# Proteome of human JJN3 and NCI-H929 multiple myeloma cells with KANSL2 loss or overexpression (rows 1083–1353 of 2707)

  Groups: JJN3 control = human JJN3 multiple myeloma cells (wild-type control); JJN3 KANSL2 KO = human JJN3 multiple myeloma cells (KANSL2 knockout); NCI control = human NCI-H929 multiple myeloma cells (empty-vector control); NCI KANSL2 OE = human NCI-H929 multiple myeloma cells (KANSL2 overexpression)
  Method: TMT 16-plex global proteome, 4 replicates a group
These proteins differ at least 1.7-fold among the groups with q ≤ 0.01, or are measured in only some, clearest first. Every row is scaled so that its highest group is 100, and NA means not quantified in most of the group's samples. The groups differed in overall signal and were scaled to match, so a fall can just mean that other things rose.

| symbol | accession | description | JJN3 control | JJN3 KANSL2 KO | NCI control | NCI KANSL2 OE |
| --- | --- | --- | --- | --- | --- | --- |
| RPGR | Q92834 | X-linked retinitis pigmentosa GTPase regulator | 51 | 36 | 89 | 100 |
| QDPR | P09417 | Dihydropteridine reductase | 33 | 32 | 100 | 90 |
| HEXIM1 | O94992 | Protein HEXIM1 | 61 | 100 | 43 | 44 |
| NSDHL | Q15738 | Sterol-4-alpha-carboxylate 3-dehydrogenase, decarboxylating | 43 | 51 | 87 | 100 |
| NDUFAF4 | Q9P032 | NADH dehydrogenase [ubiquinone] 1 alpha subcomplex assembly factor 4 | 48 | 45 | 92 | 100 |
| IFI30 | P13284 | Gamma-interferon-inducible lysosomal thiol reductase | 96 | 100 | 43 | 44 |
| NIBAN2 | Q96TA1 | Protein Niban 2 | 44 | 42 | 100 | 94 |
| SIPA1 | Q96FS4 | Signal-induced proliferation-associated protein 1 | 55 | 44 | 93 | 100 |
| SHOC2 | Q9UQ13 | Leucine-rich repeat protein SHOC-2 | 41 | 43 | 100 | 95 |
| HSDL1 | Q3SXM5 | Inactive hydroxysteroid dehydrogenase-like protein 1 | 75 | 100 | 37 | 31 |
| RNF10 | Q8N5U6 | E3 ubiquitin-protein ligase RNF10 | 44 | 57 | 89 | 100 |
| PTPN13 | Q12923 | Tyrosine-protein phosphatase non-receptor type 13 | 93 | 100 | 45 | 48 |
| NCOA4 | Q13772 | Nuclear receptor coactivator 4 | 55 | 100 | 36 | 30 |
| ARHGAP18 | Q8N392 | Rho GTPase-activating protein 18 | 97 | 100 | 44 | 45 |
| RAPGEF4 | Q8WZA2 | Rap guanine nucleotide exchange factor 4 | 44 | 46 | 100 | 93 |
| CCNL2 | Q96S94 | Cyclin-L2 | 100 | 100 | 42 | 44 |
| PLEKHA7 | Q6IQ23 | Pleckstrin homology domain-containing family A member 7 | 42 | 42 | 100 | 93 |
| THAP11 | Q96EK4 | THAP domain-containing protein 11 | 92 | 100 | 43 | 42 |
| XPNPEP1 | Q9NQW7 | Xaa-Pro aminopeptidase 1 | 49 | 46 | 100 | 98 |
| SELENOO | Q9BVL4 | Protein adenylyltransferase SelO, mitochondrial | 46 | 47 | 100 | 99 |
| IDH1 | O75874 | Isocitrate dehydrogenase [NADP] cytoplasmic | 44 | 49 | 100 | 83 |
| EVI2B | P34910 | Protein EVI2B | 42 | 52 | 92 | 100 |
| DDX11 | Q96FC9 | ATP-dependent DNA helicase DDX11 | 45 | 43 | 89 | 100 |
| CARD8 | Q9Y2G2 | Caspase recruitment domain-containing protein 8 | 48 | 44 | 100 | 92 |
| STX4 | Q12846 | Syntaxin-4 | 100 | 96 | 39 | 38 |
| INTS6L | Q5JSJ4 | Integrator complex subunit 6-like | 46 | 47 | 100 | 94 |
| TPST1 | O60507 | Protein-tyrosine sulfotransferase 1 | 83 | 100 | 39 | 40 |
| ASS1 | P00966 | Argininosuccinate synthase | 47 | 100 | 24 | 24 |
| RCAN1 | P53805 | Calcipressin-1 | 46 | 38 | 96 | 100 |
| MTRR | Q9UBK8 | Methionine synthase reductase | 79 | 100 | 45 | 50 |
| UXS1 | Q8NBZ7 | UDP-glucuronic acid decarboxylase 1 | 42 | 39 | 99 | 100 |
| HIVEP2 | P31629 | Transcription factor HIVEP2 | 39 | 40 | 100 | 79 |
| TMPO | P42166 | Lamina-associated polypeptide 2, isoform alpha | 45 | 50 | 100 | 99 |
| TOX2 | Q96NM4 | TOX high mobility group box family member 2 | 40 | 49 | 100 | 87 |
| THEMIS2 | Q5TEJ8 | Protein THEMIS2 | 41 | 53 | 100 | 82 |
| ACOX3 | O15254 | Peroxisomal acyl-coenzyme A oxidase 3 | 47 | 40 | 100 | 87 |
| MTHFSD | Q2M296 | Methenyltetrahydrofolate synthase domain-containing protein | 100 | 74 | 42 | 39 |
| OXA1L | Q15070 | Mitochondrial inner membrane protein OXA1L | 45 | 45 | 97 | 100 |
| NSA2 | O95478 | Ribosome biogenesis protein NSA2 homolog | 43 | 56 | 90 | 100 |
| YDJC | A8MPS7 | Carbohydrate deacetylase | 93 | 100 | 47 | 41 |
| VIM | P08670 | Vimentin | 43 | 61 | 100 | 88 |
| CAMK2G | Q13555 | Calcium/calmodulin-dependent protein kinase type II subunit gamma | 97 | 100 | 50 | 46 |
| ACTB | P60709 | Actin, cytoplasmic 1 | 99 | 100 | 44 | 44 |
| DHRS7 | Q9Y394 | Dehydrogenase/reductase SDR family member 7 | 100 | 60 | 39 | 36 |
| CCDC28A | Q8IWP9 | Coiled-coil domain-containing protein 28A | 84 | 39 | 100 | 94 |
| SEL1L3 | Q68CR1 | Protein sel-1 homolog 3 | 39 | 40 | 97 | 100 |
| CAPG | P40121 | Macrophage-capping protein | 100 | 96 | 42 | 34 |
| HK1 | P19367 | Hexokinase-1 | 44 | 43 | 100 | 99 |
| LDHD | Q86WU2 | Probable D-lactate dehydrogenase, mitochondrial | 42 | 33 | 100 | 84 |
| RNF26 | Q9BY78 | E3 ubiquitin-protein ligase RNF26 | 46 | 45 | 83 | 100 |
| KIF21B | O75037 | Kinesin-like protein KIF21B | 47 | 44 | 100 | 97 |
| OCRL | Q01968 | Inositol polyphosphate 5-phosphatase OCRL | 46 | 43 | 100 | 98 |
| MAGEA6 | P43360 | Melanoma-associated antigen 6 | 39 | 58 | 72 | 100 |
| ITGA4 | P13612 | Integrin alpha-4 | 48 | 47 | 100 | 99 |
| FIZ1 | Q96SL8 | Flt3-interacting zinc finger protein 1 | 100 | 82 | 45 | 43 |
| H1-0 | P07305 | Histone H1.0 | 41 | 37 | 100 | 100 |
| REX1BD | Q96EN9 | Required for excision 1-B domain-containing protein | 79 | 100 | 36 | 40 |
| DIAPH2 | O60879 | Protein diaphanous homolog 2 | 100 | 99 | 51 | 45 |
| DNMT3B | Q9UBC3 | DNA (cytosine-5)-methyltransferase 3B | 100 | 87 | 39 | 38 |
| SEPTIN8 | Q92599 | Septin-8 | 100 | 80 | 43 | 40 |
| NCEH1 | Q6PIU2 | Neutral cholesterol ester hydrolase 1 | 56 | 45 | 88 | 100 |
| TIAM1 | Q13009 | Rho guanine nucleotide exchange factor TIAM1 | 48 | 45 | 100 | 99 |
| SELENOH | Q8IZQ5 | Selenoprotein H | 50 | 46 | 100 | 95 |
| GYPC/CNTNAP2 | P04921 | Glycophorin-C | 39 | 40 | 100 | 84 |
| TRAF3IP3 | Q9Y228 | TRAF3-interacting JNK-activating modulator | 100 | 98 | 55 | 46 |
| PLEKHA5 | Q9HAU0 | Pleckstrin homology domain-containing family A member 5 | 100 | 76 | 42 | 33 |
| SLC12A4 | Q9UP95 | Solute carrier family 12 member 4 | 44 | 49 | 100 | 91 |
| HSF1 | Q00613 | Heat shock factor protein 1 | 90 | 100 | 44 | 46 |
| NEDD9 | Q14511 | Enhancer of filamentation 1 | 80 | 100 | 50 | 45 |
| RB1 | P06400 | Retinoblastoma-associated protein | 100 | 76 | 45 | 49 |
| ZNF462 | Q96JM2 | Zinc finger protein 462 | 96 | 100 | 42 | 41 |
| CFL1 | P23528 | Cofilin-1 | 91 | 100 | 37 | 34 |
| PI4K2A | Q9BTU6 | Phosphatidylinositol 4-kinase type 2-alpha | 60 | 45 | 95 | 100 |
| SHARPIN | Q9H0F6 | Sharpin | 100 | 81 | 44 | 42 |
| TXNDC12 | O95881 | Thioredoxin domain-containing protein 12 | 100 | 94 | 44 | 45 |
| DAP | P51397 | Death-associated protein 1 | 79 | 100 | 49 | 37 |
| STIM1 | Q13586 | Stromal interaction molecule 1 | 44 | 39 | 100 | 92 |
| KIF24 | Q5T7B8 | Kinesin-like protein KIF24 | 42 | 34 | 85 | 100 |
| RAB11FIP1 | Q6WKZ4 | Rab11 family-interacting protein 1 | 100 | 94 | 46 | 47 |
| DPYD | Q12882 | Dihydropyrimidine dehydrogenase [NADP(+)] | 100 | 66 | 45 | 44 |
| ALOX5 | P09917 | Polyunsaturated fatty acid 5-lipoxygenase | 43 | 43 | 100 | 83 |
| CYB5A | P00167 | Cytochrome b5 | 54 | 43 | 98 | 100 |
| VPS37B | Q9H9H4 | Vacuolar protein sorting-associated protein 37B | 46 | 50 | 100 | 99 |
| CHSY3 | Q70JA7 | Chondroitin sulfate synthase 3 | 88 | 100 | 43 | 42 |
| VKORC1 | Q9BQB6 | Vitamin K epoxide reductase complex subunit 1 | 100 | 100 | 43 | 43 |
| MAP2K6 | P52564 | Dual specificity mitogen-activated protein kinase kinase 6 | 70 | 34 | 100 | 85 |
| CCDC85C | A6NKD9 | Coiled-coil domain-containing protein 85C | 92 | 100 | 47 | 46 |
| MGME1 | Q9BQP7 | Mitochondrial genome maintenance exonuclease 1 | 100 | 94 | 47 | 48 |
| ABCC1 | P33527 | Multidrug resistance-associated protein 1 | 94 | 100 | 47 | 46 |
| DGKZ | Q13574 | Diacylglycerol kinase zeta | 100 | 96 | 47 | 50 |
| TRAFD1 | O14545 | TRAF-type zinc finger domain-containing protein 1 | 84 | 100 | 43 | 43 |
| PDGFRL | Q15198 | Platelet-derived growth factor receptor-like protein | 100 | 56 | 41 | 29 |
| PURB | Q96QR8 | Transcriptional regulator protein Pur-beta | 47 | 45 | 100 | 89 |
| TUBB8 | Q3ZCM7 | Tubulin beta-8 chain | 96 | 100 | 35 | 16 |
| GABARAPL2 | P60520 | Gamma-aminobutyric acid receptor-associated protein-like 2 | 100 | 80 | 46 | 42 |
| ARFGAP3 | Q9NP61 | ADP-ribosylation factor GTPase-activating protein 3 | 42 | 47 | 100 | 89 |
| STAP2 | Q9UGK3 | Signal-transducing adaptor protein 2 | 100 | 80 | 47 | 40 |
| SLK | Q9H2G2 | STE20-like serine/threonine-protein kinase | 44 | 45 | 100 | 100 |
| FHIT | P49789 | Bis(5'-adenosyl)-triphosphatase | 45 | 47 | 100 | 95 |
| FMNL1 | O95466 | Formin-like protein 1 | 88 | 100 | 46 | 44 |
| ARHGEF7 | Q14155 | Rho guanine nucleotide exchange factor 7 | 97 | 100 | 52 | 46 |
| TTC39C | Q8N584 | Tetratricopeptide repeat protein 39C | 100 | 95 | 47 | 41 |
| RRBP1 | Q9P2E9 | Ribosome-binding protein 1 | 36 | 59 | 100 | 70 |
| ALG9 | Q9H6U8 | Alpha-1,2-mannosyltransferase ALG9 | 52 | 46 | 93 | 100 |
| PSMG2 | Q969U7 | Proteasome assembly chaperone 2 | 98 | 100 | 43 | 49 |
| FABP5 | Q01469 | Fatty acid-binding protein 5 | 90 | 100 | 40 | 39 |
| RANBP6 | O60518 | Ran-binding protein 6 | 48 | 47 | 100 | 98 |
| ERP44 | Q9BS26 | Endoplasmic reticulum resident protein 44 | 89 | 100 | 46 | 46 |
| DMXL1 | Q9Y485 | DmX-like protein 1 | 51 | 46 | 100 | 88 |
| FAM241A | Q8N8J7 | Uncharacterized protein FAM241A | 71 | 100 | 44 | 31 |
| TAF15 | Q92804 | TATA-binding protein-associated factor 2N | 94 | 100 | 44 | 39 |
| HPDL | Q96IR7 | 4-hydroxyphenylpyruvate dioxygenase-like protein | 43 | 50 | 75 | 100 |
| RANBP10 | Q6VN20 | Ran-binding protein 10 | 97 | 100 | 48 | 47 |
| NFAT5 | O94916 | Nuclear factor of activated T-cells 5 | 86 | 100 | 43 | 41 |
| ERN1 | O75460 | Serine/threonine-protein kinase/endoribonuclease IRE1 | 44 | 44 | 100 | 93 |
| DYNLT1 | P63172 | Dynein light chain Tctex-type 1 | 97 | 100 | 39 | 38 |
| TRIM3 | O75382 | Tripartite motif-containing protein 3 | 42 | 40 | 97 | 100 |
| SEPTIN10 | Q9P0V9 | Septin-10 | 40 | 40 | 100 | 94 |
| ACSF2 | Q96CM8 | Medium-chain acyl-CoA ligase ACSF2, mitochondrial | 64 | 43 | 100 | 88 |
| LRRFIP1 | Q32MZ4 | Leucine-rich repeat flightless-interacting protein 1 | 82 | 100 | 46 | 44 |
| FBXO4 | Q9UKT5 | F-box only protein 4 | 100 | 81 | 44 | 45 |
| ENOSF1 | Q7L5Y1 | Mitochondrial enolase superfamily member 1 | 100 | 100 | 51 | 45 |
| NAP1L1 | P55209 | Nucleosome assembly protein 1-like 1 | 95 | 100 | 41 | 41 |
| SYNGR2 | O43760 | Synaptogyrin-2 | 82 | 100 | 45 | 42 |
| TMOD3 | Q9NYL9 | Tropomodulin-3 | 88 | 100 | 45 | 44 |
| CASP9 | P55211 | Caspase-9 | 53 | 41 | 99 | 100 |
| PLAGL2 | Q9UPG8 | Zinc finger protein PLAGL2 | 42 | 43 | 100 | 82 |
| STX6 | O43752 | Syntaxin-6 | 99 | 100 | 46 | 44 |
| SNX29 | Q8TEQ0 | Sorting nexin-29 | 86 | 100 | 45 | 46 |
| PIM1 | P11309 | Serine/threonine-protein kinase pim-1 | 62 | 100 | 34 | 33 |
| KAZN | Q674X7 | Kazrin | 80 | 100 | 42 | 51 |
| PLS3 | P13797 | Plastin-3 | 100 | 84 | 47 | 48 |
| ETNK1 | Q9HBU6 | Ethanolamine kinase 1 | 86 | 100 | 44 | 44 |
| AAGAB | Q6PD74 | Alpha- and gamma-adaptin-binding protein p34 | 100 | 82 | 41 | 46 |
| CDK5 | Q00535 | Cyclin-dependent kinase 5 | 72 | 46 | 93 | 100 |
| ABCA3 | Q99758 | Phospholipid-transporting ATPase ABCA3 | 80 | 100 | 44 | 42 |
| TGS1 | Q96RS0 | Trimethylguanosine synthase | 92 | 100 | 47 | 47 |
| JAK3 | P52333 | Tyrosine-protein kinase JAK3 | 92 | 100 | 45 | 52 |
| TMEM154 | Q6P9G4 | Transmembrane protein 154 | 49 | 37 | 100 | 73 |
| ARHGAP45 | Q92619 | Rho GTPase-activating protein 45 | 47 | 52 | 100 | 100 |
| TRAF4 | Q9BUZ4 | TNF receptor-associated factor 4 | 73 | 100 | 43 | 47 |
| IQGAP3 | Q86VI3 | Ras GTPase-activating-like protein IQGAP3 | 51 | 46 | 94 | 100 |
| CYTIP | O60759 | Cytohesin-interacting protein | 100 | 100 | 51 | 46 |
| VSNL1 | P62760 | Visinin-like protein 1 | 100 | 85 | 34 | 33 |
| RBBP9 | O75884 | Serine hydrolase RBBP9 | 100 | 85 | 39 | 32 |
| MDM1 | Q8TC05 | Nuclear protein MDM1 | 51 | 43 | 99 | 100 |
| CERS4 | Q9HA82 | Ceramide synthase 4 | 39 | 41 | 98 | 100 |
| FARP2 | O94887 | FERM, ARHGEF and pleckstrin domain-containing protein 2 | 47 | 52 | 100 | 94 |
| IFIT1 | P09914 | Antiviral innate immune response effector IFIT1 | 40 | 42 | 100 | 100 |
| SRD5A3 | Q9H8P0 | Polyprenal reductase | 42 | 40 | 89 | 100 |
| EML2 | O95834 | Echinoderm microtubule-associated protein-like 2 | 53 | 46 | 100 | 81 |
| CIP2A | Q8TCG1 | Protein CIP2A | 100 | 90 | 44 | 51 |
| ALDOA | P04075 | Fructose-bisphosphate aldolase A | 92 | 100 | 47 | 46 |
| EPN1 | Q9Y6I3 | Epsin-1 | 93 | 100 | 42 | 42 |
| SCARB1 | Q8WTV0 | Scavenger receptor class B member 1 | 69 | 100 | 39 | 43 |
| TXN2 | Q99757 | Thioredoxin, mitochondrial | 97 | 100 | 39 | 35 |
| ERCC3 | P19447 | General transcription and DNA repair factor IIH helicase/translocase subunit XPB | 60 | 46 | 94 | 100 |
| KIAA1586 | Q9HCI6 | E3 SUMO-protein ligase KIAA1586 | 46 | 42 | 100 | 98 |
| LILRB4 | Q8NHJ6 | Leukocyte immunoglobulin-like receptor subfamily B member 4 | 29 | 32 | 100 | 97 |
| FN1 | P02751 | Fibronectin | 100 | 50 | 43 | 42 |
| ABR | Q12979 | Active breakpoint cluster region-related protein | 96 | 100 | 50 | 48 |
| ROBO1 | Q9Y6N7 | Roundabout homolog 1 | 90 | 100 | 50 | 47 |
| IL1RAP | Q9NPH3 | Interleukin-1 receptor accessory protein | 48 | 43 | 91 | 100 |
| TMEM143 | Q96AN5 | Transmembrane protein 143 | 36 | 38 | 99 | 100 |
| LEF1 | Q9UJU2 | Lymphoid enhancer-binding factor 1 | 100 | 97 | 45 | 43 |
| DPY19L1 | Q2PZI1 | Protein C-mannosyl-transferase DPY19L1 | 98 | 100 | 47 | 47 |
| ARMCX3 | Q9UH62 | Armadillo repeat-containing X-linked protein 3 | 49 | 48 | 97 | 100 |
| SLAIN1 | Q8ND83 | SLAIN motif-containing protein 1 | 81 | 100 | 41 | 45 |
| WWC1 | Q8IX03 | Protein KIBRA | 88 | 100 | 40 | 49 |
| TLE1 | Q04724 | Transducin-like enhancer protein 1 | 87 | 100 | 47 | 46 |
| TMEM120B | A0PK00 | Transmembrane protein 120B | 35 | 40 | 100 | 93 |
| ZMYND11 | Q15326 | Zinc finger MYND domain-containing protein 11 | 52 | 47 | 100 | 88 |
| NUDT7 | P0C024 | Peroxisomal coenzyme A diphosphatase NUDT7 | 47 | 39 | 100 | 95 |
| SRC | P12931 | Proto-oncogene tyrosine-protein kinase Src | 43 | 45 | 100 | 98 |
| EPHA4 | P54764 | Ephrin type-A receptor 4 | 92 | 100 | 46 | 35 |
| SET/SETSIP | Q01105 | Protein SET | 78 | 100 | 48 | 43 |
| KDM7A | Q6ZMT4 | Lysine-specific demethylase 7A | 50 | 30 | 100 | 96 |
| BICD2 | Q8TD16 | Protein bicaudal D homolog 2 | 84 | 100 | 46 | 48 |
| SQLE | Q14534 | Squalene monooxygenase | 90 | 100 | 45 | 49 |
| POLD1 | P28340 | DNA polymerase delta catalytic subunit | 100 | 71 | 44 | 45 |
| WDR7 | Q9Y4E6 | WD repeat-containing protein 7 | 52 | 47 | 98 | 100 |
| ACBD6 | Q9BR61 | Acyl-CoA-binding domain-containing protein 6 | 100 | 100 | 42 | 47 |
| ANXA11 | P50995 | Annexin A11 | 87 | 100 | 48 | 47 |
| TTC4 | O95801 | Tetratricopeptide repeat protein 4 | 100 | 91 | 45 | 47 |
| IGF2BP3 | O00425 | Insulin-like growth factor 2 mRNA-binding protein 3 | 53 | 46 | 100 | 95 |
| CLIC2 | O15247 | Chloride intracellular channel protein 2 | 100 | 78 | 33 | 29 |
| PDIA6 | Q15084 | Protein disulfide-isomerase A6 | 87 | 100 | 51 | 47 |
| ISG20 | Q96AZ6 | Interferon-stimulated gene 20 kDa protein | 45 | 55 | 100 | 93 |
| DNAJB12 | Q9NXW2 | DnaJ homolog subfamily B member 12 | 46 | 52 | 85 | 100 |
| SUMO1 | P63165 | Small ubiquitin-related modifier 1 | 45 | 42 | 96 | 100 |
| FXR2 | P51116 | RNA-binding protein FXR2 | 44 | 46 | 100 | 98 |
| VAV1 | P15498 | Proto-oncogene vav | 48 | 52 | 100 | 98 |
| MAFK | O60675 | Transcription factor MafK | 95 | 100 | 44 | 42 |
| LAMP1 | P11279 | Lysosome-associated membrane glycoprotein 1 | 88 | 100 | 40 | 42 |
| PLGRKT | Q9HBL7 | Plasminogen receptor (KT) | 100 | 87 | 45 | 41 |
| EEPD1 | Q7L9B9 | Endonuclease/exonuclease/phosphatase family domain-containing protein 1 | 45 | 47 | 97 | 100 |
| R3HCC1 | Q9Y3T6 | R3H and coiled-coil domain-containing protein 1 | 54 | 46 | 94 | 100 |
| NUDT21 | O43809 | Cleavage and polyadenylation specificity factor subunit 5 | 90 | 100 | 50 | 46 |
| HERC3 | Q15034 | Probable E3 ubiquitin-protein ligase HERC3 | 74 | 36 | 100 | 90 |
| KANK3 | Q6NY19 | KN motif and ankyrin repeat domain-containing protein 3 | 38 | 36 | 100 | 86 |
| RNF138 | Q8WVD3 | E3 ubiquitin-protein ligase RNF138 | 100 | 100 | 41 | 38 |
| CA10 | Q9NS85 | Carbonic anhydrase-related protein 10 | 76 | 100 | 38 | 32 |
| ITGB1 | P05556 | Integrin beta-1 | 49 | 48 | 100 | 99 |
| COA6 | Q5JTJ3 | Cytochrome c oxidase assembly factor 6 homolog | 40 | 43 | 99 | 100 |
| RO60 | P10155 | RNA-binding protein RO60 | 88 | 100 | 57 | 47 |
| GFER | P55789 | FAD-linked sulfhydryl oxidase ALR | 55 | 45 | 100 | 99 |
| INHBE | P58166 | Inhibin beta E chain | 40 | 38 | 100 | 94 |
| ANKH | Q9HCJ1 | Mineralization regulator ANKH | 94 | 100 | 43 | 49 |
| ATOX1 | O00244 | Copper transport protein ATOX1 | 82 | 100 | 39 | 40 |
| TAPBP | O15533 | Tapasin | 100 | 96 | 48 | 44 |
| GMPPA | Q96IJ6 | Mannose-1-phosphate guanylyltransferase regulatory subunit alpha | 48 | 49 | 88 | 100 |
| HLA-E | P13747 | HLA class I histocompatibility antigen, alpha chain E | 45 | 60 | 100 | 89 |
| ARRB1 | P49407 | Beta-arrestin-1 | 88 | 100 | 17 | 22 |
| TSR3 | Q9UJK0 | 18S rRNA aminocarboxypropyltransferase | 76 | 100 | 44 | 52 |
| RBM5 | P52756 | RNA-binding protein 5 | 74 | 100 | 47 | 49 |
| FAM50A | Q14320 | Protein FAM50A | 47 | 54 | 91 | 100 |
| EGLN1 | Q9GZT9 | Egl nine homolog 1 | 46 | 45 | 100 | 81 |
| SEC24A | O95486 | Protein transport protein Sec24A | 49 | 50 | 100 | 98 |
| DDN | O94850 | Dendrin | 100 | 45 | 34 | 32 |
| SENP3 | Q9H4L4 | Sentrin-specific protease 3 | 51 | 48 | 94 | 100 |
| SCN3A | Q9NY46 | Sodium channel protein type 3 subunit alpha | 100 | 100 | 44 | 42 |
| CDKN3 | Q16667 | Cyclin-dependent kinase inhibitor 3 | 86 | 100 | 42 | 51 |
| CBFB | Q13951 | Core-binding factor subunit beta | 94 | 100 | 50 | 44 |
| POMGNT2 | Q8NAT1 | Protein O-linked-mannose beta-1,4-N-acetylglucosaminyltransferase 2 | 45 | 38 | 100 | 92 |
| KIF15 | Q9NS87 | Kinesin-like protein KIF15 | 100 | 90 | 46 | 52 |
| NUS1 | Q96E22 | Dehydrodolichyl diphosphate synthase complex subunit NUS1 | 44 | 51 | 82 | 100 |
| WNK2 | Q9Y3S1 | Serine/threonine-protein kinase WNK2 | 100 | 80 | 33 | 29 |
| FANCD2 | Q9BXW9 | Fanconi anemia group D2 protein | 100 | 67 | 42 | 50 |
| NSRP1 | Q9H0G5 | Nuclear speckle splicing regulatory protein 1 | 80 | 100 | 46 | 45 |
| APOBEC3F | Q8IUX4 | DNA dC->dU-editing enzyme APOBEC-3F | 100 | 94 | 54 | 40 |
| SLC39A7 | Q92504 | Zinc transporter SLC39A7 | 43 | 41 | 98 | 100 |
| MVB12A | Q96EY5 | Multivesicular body subunit 12A | 47 | 48 | 100 | 94 |
| JPT1 | Q9UK76 | Jupiter microtubule associated homolog 1 | 76 | 100 | 44 | 45 |
| UCHL5 | Q9Y5K5 | Ubiquitin carboxyl-terminal hydrolase isozyme L5 | 88 | 100 | 48 | 49 |
| ACOT9 | Q9Y305 | Acyl-coenzyme A thioesterase 9, mitochondrial | 49 | 47 | 100 | 95 |
| CCDC6 | Q16204 | Coiled-coil domain-containing protein 6 | 90 | 100 | 42 | 45 |
| NBEAL1 | Q6ZS30 | Neurobeachin-like protein 1 | 49 | 46 | 93 | 100 |
| CTIF | O43310 | CBP80/20-dependent translation initiation factor | 98 | 100 | 52 | 49 |
| PSMA5 | P28066 | Proteasome subunit alpha type-5 | 83 | 100 | 41 | 39 |
| ABHD11 | Q8NFV4 | sn-1-specific diacylglycerol lipase ABHD11 | 42 | 43 | 100 | 91 |
| TRAF3IP1 | Q8TDR0 | TRAF3-interacting protein 1 | 72 | 38 | 98 | 100 |
| TBCE | Q15813 | Tubulin-specific chaperone E | 100 | 90 | 48 | 51 |
| HSPBP1 | Q9NZL4 | Hsp70-binding protein 1 | 100 | 87 | 46 | 49 |
| NME3 | Q13232 | Nucleoside diphosphate kinase 3 | 41 | 46 | 100 | 95 |
| TAPT1 | Q6NXT6 | Transmembrane anterior posterior transformation protein 1 homolog | 45 | 47 | 100 | 91 |
| EDC4 | Q6P2E9 | Enhancer of mRNA-decapping protein 4 | 100 | 92 | 51 | 48 |
| CPNE3 | O75131 | Copine-3 | 100 | 92 | 49 | 50 |
| DOCK5 | Q9H7D0 | Dedicator of cytokinesis protein 5 | 100 | 90 | 50 | 48 |
| ZSCAN21 | Q9Y5A6 | Zinc finger and SCAN domain-containing protein 21 | 59 | 43 | 89 | 100 |
| KIFAP3 | Q92845 | Kinesin-associated protein 3 | 50 | 45 | 98 | 100 |
| SMARCA2 | P51531 | SWI/SNF-related matrix-associated actin-dependent regulator of chromatin subfamily A member 2 | 83 | 100 | 56 | 47 |
| TSPYL2 | Q9H2G4 | Testis-specific Y-encoded-like protein 2 | 45 | 53 | 100 | 93 |
| ACSL4 | O60488 | Long-chain-fatty-acid--CoA ligase 4 | 48 | 53 | 97 | 100 |
| TES | Q9UGI8 | Testin | 49 | 51 | 100 | 92 |
| TRIM44 | Q96DX7 | Tripartite motif-containing protein 44 | 90 | 100 | 44 | 50 |
| AMPD3 | Q01432 | AMP deaminase 3 | 89 | 100 | 53 | 46 |
| CPD | O75976 | Carboxypeptidase D | 93 | 100 | 48 | 47 |
| PTPN2 | P17706 | Tyrosine-protein phosphatase non-receptor type 2 | 94 | 100 | 49 | 50 |
| GOLT1B | Q9Y3E0 | Vesicle transport protein GOT1B | 46 | 44 | 90 | 100 |
| LTBP1 | Q14766 | Latent-transforming growth factor beta-binding protein 1 | 100 | 99 | 43 | 39 |
| GRPEL2 | Q8TAA5 | GrpE protein homolog 2, mitochondrial | 43 | 38 | 87 | 100 |
| GCLM | P48507 | Glutamate--cysteine ligase regulatory subunit | 100 | 92 | 44 | 46 |
| EIF5 | P55010 | Eukaryotic translation initiation factor 5 | 84 | 100 | 51 | 48 |
| CD58 | P19256 | Lymphocyte function-associated antigen 3 | 41 | 53 | 100 | 91 |
| MVK | Q03426 | Mevalonate kinase | 90 | 100 | 49 | 50 |
| DHODH | Q02127 | Dihydroorotate dehydrogenase (quinone), mitochondrial | 100 | 91 | 45 | 47 |
| CHPF | Q8IZ52 | Chondroitin sulfate synthase 2 | 53 | 47 | 100 | 100 |
| MAFG | O15525 | Transcription factor MafG | 93 | 100 | 42 | 42 |
| PPME1 | Q9Y570 | Protein phosphatase methylesterase 1 | 100 | 100 | 53 | 49 |
| PIGN | O95427 | GPI ethanolamine phosphate transferase 1 | 100 | 77 | 46 | 43 |
| GLIPR2 | Q9H4G4 | Golgi-associated plant pathogenesis-related protein 1 | 48 | 43 | 100 | 87 |